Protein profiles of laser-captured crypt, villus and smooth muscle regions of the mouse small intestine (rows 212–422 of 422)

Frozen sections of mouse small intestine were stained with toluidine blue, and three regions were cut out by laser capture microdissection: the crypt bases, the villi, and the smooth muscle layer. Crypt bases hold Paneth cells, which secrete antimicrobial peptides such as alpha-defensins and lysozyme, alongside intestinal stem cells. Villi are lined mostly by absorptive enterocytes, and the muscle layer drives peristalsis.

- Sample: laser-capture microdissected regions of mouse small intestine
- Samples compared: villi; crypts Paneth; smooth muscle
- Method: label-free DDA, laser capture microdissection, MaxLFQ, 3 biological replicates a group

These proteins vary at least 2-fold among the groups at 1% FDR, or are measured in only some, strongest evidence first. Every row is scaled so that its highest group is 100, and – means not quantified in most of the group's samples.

gene	accession	protein	villi	crypts Paneth	smooth muscle
Arg2	O08691	Arginase-2, mitochondrial	100	16	35
Pon3	Q62087	Serum paraoxonase/lactonase 3	33	100	17
Dstn	Q9R0P5	Destrin	23	25	100
Aco2	Q99KI0	Aconitate hydratase, mitochondrial	54	14	100
Dtna	Q9D2N4	Dystrobrevin alpha	14	13	100
Gfpt1	P47856	Glutamine--fructose-6-phosphate aminotransferase [isomerizing] 1	100	69	21
Sec61a1	P61620	Protein transport protein Sec61 subunit alpha isoform 1	38	100	10
Rpn2	Q9DBG6	Dolichyl-diphosphooligosaccharide--protein glycosyltransferase subunit 2	53	100	25
Tmod1	P49813	Tropomodulin-1	14	71	100
H2ax	P27661	Histone H2AX	55	100	15
Cad	B2RQC6	Multifunctional protein CAD	13	100	17
Gpd2	Q64521	Glycerol-3-phosphate dehydrogenase, mitochondrial	100	28	19
Rpl4	Q9D8E6	Large ribosomal subunit protein uL4	55	100	26
Ndufb4	Q9CQC7	NADH dehydrogenase [ubiquinone] 1 beta subcomplex subunit 4	36	16	100
Ehd2	Q8BH64	EH domain-containing protein 2	26	18	100
Defa23	Q5G866	Alpha-defensin 23	16	100	18
Eftud2	O08810	116 kDa U5 small nuclear ribonucleoprotein component	57	100	19
Kctd12	Q6WVG3	BTB/POZ domain-containing protein KCTD12	13	54	100
Mvp	Q9EQK5	Major vault protein	100	28	27
Slc2a2	P14246	Solute carrier family 2, facilitated glucose transporter member 2	100	26	19
P4hb	P09103	Protein disulfide-isomerase	69	100	21
Pls1	Q3V0K9	Plastin-1	100	11	28
Slc3a1	Q91WV7	Amino acid transporter heavy chain SLC3A1	100	14	28
Apoa4	P06728	Apolipoprotein A-IV	100	13	28
Chp1	P61022	Calcineurin B homologous protein 1	100	13	28
Lama5	Q61001	Laminin subunit alpha-5	44	24	100
Ehd4	Q9EQP2	EH domain-containing protein 4	81	23	100
Ephx1	Q9D379	Epoxide hydrolase 1	13	27	100
Sucla2	Q9Z2I9	Succinate--CoA ligase [ADP-forming] subunit beta, mitochondrial	49	14	100
Sec11a	Q9R0P6	Signal peptidase complex catalytic subunit SEC11A	37	100	22
Asph	Q8BSY0	Aspartyl/asparaginyl beta-hydroxylase	23	86	100
Acadvl	P50544	Very long-chain specific acyl-CoA dehydrogenase, mitochondrial	86	17	100
Sntb2	Q61235	Beta-2-syntrophin	15	21	100
Enpp7	Q3TIW9	Ectonucleotide pyrophosphatase/phosphodiesterase family member 7	100	21	18
Lama4	P97927	Laminin subunit alpha-4	18	27	100
Ddost	O54734	Dolichyl-diphosphooligosaccharide--protein glycosyltransferase 48 kDa subunit	52	100	26
Cds2	Q99L43	Phosphatidate cytidylyltransferase 2	20	30	100
Col4a2	P08122	Collagen alpha-2(IV) chain	33	14	100
Ncam1	P13595	Neural cell adhesion molecule 1	24	80	100
Pdhx	Q8BKZ9	Pyruvate dehydrogenase protein X component, mitochondrial	13	–	100
Slc25a12	Q8BH59	Electrogenic aspartate/glutamate antiporter SLC25A12, mitochondrial	23	36	100
Abcd1	P48410	ATP-binding cassette sub-family D member 1	100	14	33
Nptn	P97300	Neuroplastin	29	20	100
Dpep1	P31428	Dipeptidase 1	100	19	34
Ptbp1	P17225	Polypyrimidine tract-binding protein 1	62	100	21
Txnrd1	Q9JMH6	Thioredoxin reductase 1, cytoplasmic	93	100	14
Krt19	P19001	Keratin, type I cytoskeletal 19	100	34	22
Top2a	Q01320	DNA topoisomerase 2-alpha	16	100	20
Hsd17b11	Q9EQ06	Estradiol 17-beta-dehydrogenase 11	100	26	25
Itga2	Q62469	Integrin alpha-2	33	100	21
Ace	P09470	Angiotensin-converting enzyme	100	16	–
Ppp1r12c	Q3UMT1	Protein phosphatase 1 regulatory subunit 12C	29	17	100
Rpl3	P27659	Large ribosomal subunit protein uL3	29	100	25
Rpsa	P14206	Small ribosomal subunit protein uS2	36	100	29
Ap1g2	O88512	AP-1 complex subunit gamma-like 2	100	16	–
Prxl2a	Q9CYH2	Peroxiredoxin-like 2A	41	100	23
Emd	O08579	Emerin	17	42	100
Serbp1	Q9CY58	SERPINE1 mRNA-binding protein 1	18	100	30
Epx	P49290	Eosinophil peroxidase	100	83	21
Srprb	P47758	Signal recognition particle receptor subunit beta	30	100	20
Dlat	Q8BMF4	Dihydrolipoyllysine-residue acetyltransferase component of pyruvate dehydrogenase complex, mitochondrial	35	27	100
Gucy1b1	O54865	Guanylate cyclase soluble subunit beta-1	–	16	100
H2ac4	C0HKE1	Histone H2A type 1-B	90	100	26
Casp1	P29452	Caspase-1	100	16	–
Rps8	P62242	Small ribosomal subunit protein eS8	53	100	31
Faah	O08914	Fatty-acid amide hydrolase 1	100	22	–
Ptgs1	P22437	Prostaglandin G/H synthase 1	50	19	100
Rpl23	P62830	Large ribosomal subunit protein uL14	41	100	20
Rpn1	Q91YQ5	Dolichyl-diphosphooligosaccharide--protein glycosyltransferase subunit 1	69	100	30
Rps24	P62849	Small ribosomal subunit protein eS24	39	100	19
Abhd12	Q99LR1	Lysophosphatidylserine lipase ABHD12	100	18	–
Mcu	Q3UMR5	Calcium uniporter protein, mitochondrial	100	29	19
Lamc1	P02468	Laminin subunit gamma-1	31	35	100
Plec	Q9QXS1	Plectin	74	30	100
Gnas	P63094	Guanine nucleotide-binding protein G(s) subunit alpha isoforms short	24	32	100
Hmcn2	A2AJ76	Hemicentin-2	20	93	100
Flot1	O08917	Flotillin-1	17	37	100
Snd1	Q78PY7	Staphylococcal nuclease domain-containing protein 1	20	100	48
Myo5b	P21271	Unconventional myosin-Vb	58	100	17
Rpl6	P47911	Large ribosomal subunit protein eL6	49	100	24
Got2	P05202	Aspartate aminotransferase, mitochondrial	36	27	100
Slc4a4	O88343	Electrogenic sodium bicarbonate cotransporter 1	100	73	17
Myo18a	Q9JMH9	Unconventional myosin-XVIIIa	100	20	30
Micu2	Q8CD10	Calcium uptake protein 2, mitochondrial	100	51	20
Cap1	P40124	Adenylyl cyclase-associated protein 1	51	22	100
Pigr	O70570	Polymeric immunoglobulin receptor	30	100	71
Flnb	Q80X90	Filamin-B	100	37	29
Plin3	Q9DBG5	Perilipin-3	100	45	25
Slc25a24	Q8BMD8	Mitochondrial adenyl nucleotide antiporter SLC25A24	100	29	48
Rpl14	Q9CR57	Large ribosomal subunit protein eL14	57	100	24
Gnai3	Q9DC51	Guanine nucleotide-binding protein G(i) subunit alpha-3	97	100	22
Tomm22	Q9CPQ3	Mitochondrial import receptor subunit TOM22 homolog	25	100	27
Dad1	P61804	Dolichyl-diphosphooligosaccharide--protein glycosyltransferase subunit DAD1	77	100	31
Srsf7	Q8BL97	Serine/arginine-rich splicing factor 7	30	100	27
Tmed5	Q9CXE7	Transmembrane emp24 domain-containing protein 5	39	100	29
Slc5a1	Q8C3K6	Sodium/glucose cotransporter 1	100	33	23
Lta4h	P24527	Leukotriene A-4 hydrolase	100	27	33
Itgb1	P09055	Integrin beta-1	32	34	100
Tnc	Q80YX1	Tenascin	65	27	100
Ptgfrn	Q9WV91	Prostaglandin F2 receptor negative regulator	28	84	100
Tra2b	P62996	Transformer-2 protein homolog beta	25	100	27
Por	P37040	NADPH--cytochrome P450 reductase	100	40	31
H2ac20	Q64523	Histone H2A type 2-C	100	99	23
Ncl	P09405	Nucleolin	28	100	47
Acaa2	Q8BWT1	3-ketoacyl-CoA thiolase, mitochondrial	38	29	100
Ehhadh	Q9DBM2	Peroxisomal bifunctional enzyme	100	28	–
Itga6	Q61739	Integrin alpha-6	100	81	32
Fkbp11	Q9D1M7	Peptidyl-prolyl cis-trans isomerase FKBP11	34	100	–
Cyb5r3	Q9DCN2	NADH-cytochrome b5 reductase 3	100	28	46
Rpl10a	P53026	Large ribosomal subunit protein uL1	47	100	32
Anxa6	P14824	Annexin A6	61	31	100
Nid1	P10493	Nidogen-1	31	34	100
Pdxdc1	Q99K01	Pyridoxal-dependent decarboxylase domain-containing protein 1	100	73	27
Rab1a	P62821	Ras-related protein Rab-1A	67	100	30
Vdac2	Q60930	Non-selective voltage-gated ion channel VDAC2	100	34	59
Iqgap2	Q3UQ44	Ras GTPase-activating-like protein IQGAP2	100	31	40
Aldh18a1	Q9Z110	Delta-1-pyrroline-5-carboxylate synthase	100	44	24
Atp2a2	O55143	Sarcoplasmic/endoplasmic reticulum calcium ATPase 2	37	45	100
Krt18	P05784	Keratin, type I cytoskeletal 18	42	100	25
Mdh2	P08249	Malate dehydrogenase, mitochondrial	100	28	90
Plvap	Q91VC4	Plasmalemma vesicle-associated protein	55	100	27
Hdlbp	Q8VDJ3	Vigilin	45	100	32
Emilin1	Q99K41	EMILIN-1	34	37	100
Ctnnb1	Q02248	Catenin beta-1	100	79	34
Itga3	Q62470	Integrin alpha-3	100	27	86
Col6a1	Q04857	Collagen alpha-1(VI) chain	36	67	100
Arf3	P61205	ADP-ribosylation factor 3	100	57	35
Hadha	Q8BMS1	Trifunctional enzyme subunit alpha, mitochondrial	79	37	100
Gna11	P21278	Guanine nucleotide-binding protein subunit alpha-11	100	36	86
Myadm	O35682	Myeloid-associated differentiation marker	33	31	100
Ganab	Q8BHN3	Neutral alpha-glucosidase AB	82	100	25
Tpd52	Q62393	Tumor protein D52	54	100	26
Cdc42	P60766	Cell division control protein 42 homolog	64	100	33
Rnh1	Q91VI7	Ribonuclease inhibitor	80	100	28
Tmem214	Q8BM55	Transmembrane protein 214	26	90	100
Ogdh	Q60597	2-oxoglutarate dehydrogenase complex component E1	78	34	100
Tmpo	Q61033	Lamina-associated polypeptide 2, isoforms alpha/zeta	40	100	34
H4c1	P62806	Histone H4	100	94	36
Hspa5	P20029	Endoplasmic reticulum chaperone BiP	100	100	40
Atp2a3	Q64518	Sarcoplasmic/endoplasmic reticulum calcium ATPase 3	29	100	54
Cps1	Q8C196	Carbamoyl-phosphate synthase [ammonia], mitochondrial	100	67	30
Lamp2	P17047	Lysosome-associated membrane glycoprotein 2	51	100	34
Cct2	P80314	T-complex protein 1 subunit beta	48	33	100
Vwa5a	Q99KC8	von Willebrand factor A domain-containing protein 5A	49	36	100
Rpl12	P35979	Large ribosomal subunit protein uL11	52	100	37
Gapdh	P16858	Glyceraldehyde-3-phosphate dehydrogenase	30	35	100
Vim	P20152	Vimentin	33	39	100
Tkt	P40142	Transketolase	100	68	29
Nop56	Q9D6Z1	Nucleolar protein 56	36	100	33
Arhgap1	Q5FWK3	Rho GTPase-activating protein 1	45	31	100
Glg1	Q61543	Golgi apparatus protein 1	30	100	33
H2-D1	P01899	H-2 class I histocompatibility antigen, D-B alpha chain	100	45	33
Stt3a	P46978	Dolichyl-diphosphooligosaccharide--protein glycosyltransferase subunit STT3A	61	100	37
Dkc1	Q9ESX5	H/ACA ribonucleoprotein complex subunit DKC1	43	100	31
Anxa2	P07356	Annexin A2	100	39	50
Cand1	Q6ZQ38	Cullin-associated NEDD8-dissociated protein 1	100	39	97
Sdhb	Q9CQA3	Succinate dehydrogenase [ubiquinone] iron-sulfur subunit, mitochondrial	81	35	100
Acin1	Q9JIX8	Apoptotic chromatin condensation inducer in the nucleus	34	100	38
Hyou1	Q9JKR6	Hypoxia up-regulated protein 1	31	100	43
Rab27a	Q9ERI2	Ras-related protein Rab-27A	32	100	41
Nucb1	Q02819	Nucleobindin-1	100	74	35
Vars1	Q9Z1Q9	Valine--tRNA ligase	44	100	34
Ldha	P06151	L-lactate dehydrogenase A chain	100	38	40
Atp5f1a	Q03265	ATP synthase F(1) complex subunit alpha, mitochondrial	68	38	100
Vdac1	Q60932	Non-selective voltage-gated ion channel VDAC1	40	47	100
Tm9sf3	Q9ET30	Transmembrane 9 superfamily member 3	35	100	58
Hadhb	Q99JY0	Trifunctional enzyme subunit beta, mitochondrial	100	35	96
Armc10	Q9D0L7	Armadillo repeat-containing protein 10	33	100	50
Esyt1	Q3U7R1	Extended synaptotagmin-1	32	47	100
Mlec	Q6ZQI3	Malectin	40	100	49
Eif3a	P23116	Eukaryotic translation initiation factor 3 subunit A	35	100	59
Sfxn3	Q91V61	Sideroflexin-3	40	50	100
Hnrnpf	Q9Z2X1	Heterogeneous nuclear ribonucleoprotein F	68	100	33
Fam3d	P97805	Protein FAM3D	36	100	–
Bgn	P28653	Biglycan	43	100	67
Tufm	Q8BFR5	Elongation factor Tu, mitochondrial	100	35	62
Mdh1	P14152	Malate dehydrogenase, cytoplasmic	100	38	50
Phb1	P67778	Prohibitin 1	84	100	44
Eif3l	Q8QZY1	Eukaryotic translation initiation factor 3 subunit L	35	100	47
Dhrs7b	Q99J47	Dehydrogenase/reductase SDR family member 7B	100	64	38
Hacd3	Q8K2C9	Very-long-chain (3R)-3-hydroxyacyl-CoA dehydratase 3	49	100	41
Hnrnph1	O35737	Heterogeneous nuclear ribonucleoprotein H	37	100	43
Trim28	Q62318	Transcription intermediary factor 1-beta	61	100	43
Uso1	Q9Z1Z0	General vesicular transport factor p115	100	85	42
Rpl15	Q9CZM2	Large ribosomal subunit protein eL15	56	100	43
Myo7b	Q99MZ6	Unconventional myosin-VIIb	100	44	–
Fmo5	P97872	Flavin-containing monooxygenase 5	48	–	100
Eprs1	Q8CGC7	Bifunctional glutamate/proline--tRNA ligase	53	100	42
Ppib	P24369	Peptidyl-prolyl cis-trans isomerase B	40	100	55
Banf1	O54962	Barrier-to-autointegration factor	58	100	41
Myo1c	Q9WTI7	Unconventional myosin-Ic	44	48	100
Actn4	P57780	Alpha-actinin-4	100	41	56
Nid2	O88322	Nidogen-2	100	39	98
Actb	P60710	Actin, cytoplasmic 1	44	40	100
Col6a2	Q02788	Collagen alpha-2(VI) chain	43	92	100
Myl12b	Q3THE2	Myosin regulatory light chain 12B	100	59	45
Atp5f1c	Q91VR2	ATP synthase F(1) complex subunit gamma, mitochondrial	91	46	100
Hnrnpc	Q9Z204	Heterogeneous nuclear ribonucleoproteins C1/C2	78	100	45
Myo6	Q64331	Unconventional myosin-VI	100	44	60
Ddx3x	Q62167	ATP-dependent RNA helicase DDX3X	54	100	47
Bdh1	Q80XN0	D-beta-hydroxybutyrate dehydrogenase, mitochondrial	48	53	100
Eef2	P58252	Elongation factor 2	78	100	47
Coro1c	Q9WUM4	Coronin-1C	98	46	100
Hnrnpm	Q9D0E1	Heterogeneous nuclear ribonucleoprotein M	100	92	48
Copa	Q8CIE6	Coatomer subunit alpha	100	56	49
Rap1a	P62835	Ras-related protein Rap-1A	48	100	80
Hnrnpa2b1	O88569	Heterogeneous nuclear ribonucleoproteins A2/B1	50	100	49
Dlst	Q9D2G2	Dihydrolipoyllysine-residue succinyltransferase component of 2-oxoglutarate dehydrogenase complex, mitochondrial	77	49	100
Calm1	P0DP26	Calmodulin-1	100	50	63
Cnnm4	Q69ZF7	Metal transporter CNNM4	100	64	–
Cgref1	Q8R1U2	Cell growth regulator with EF hand domain protein 1	–	100	–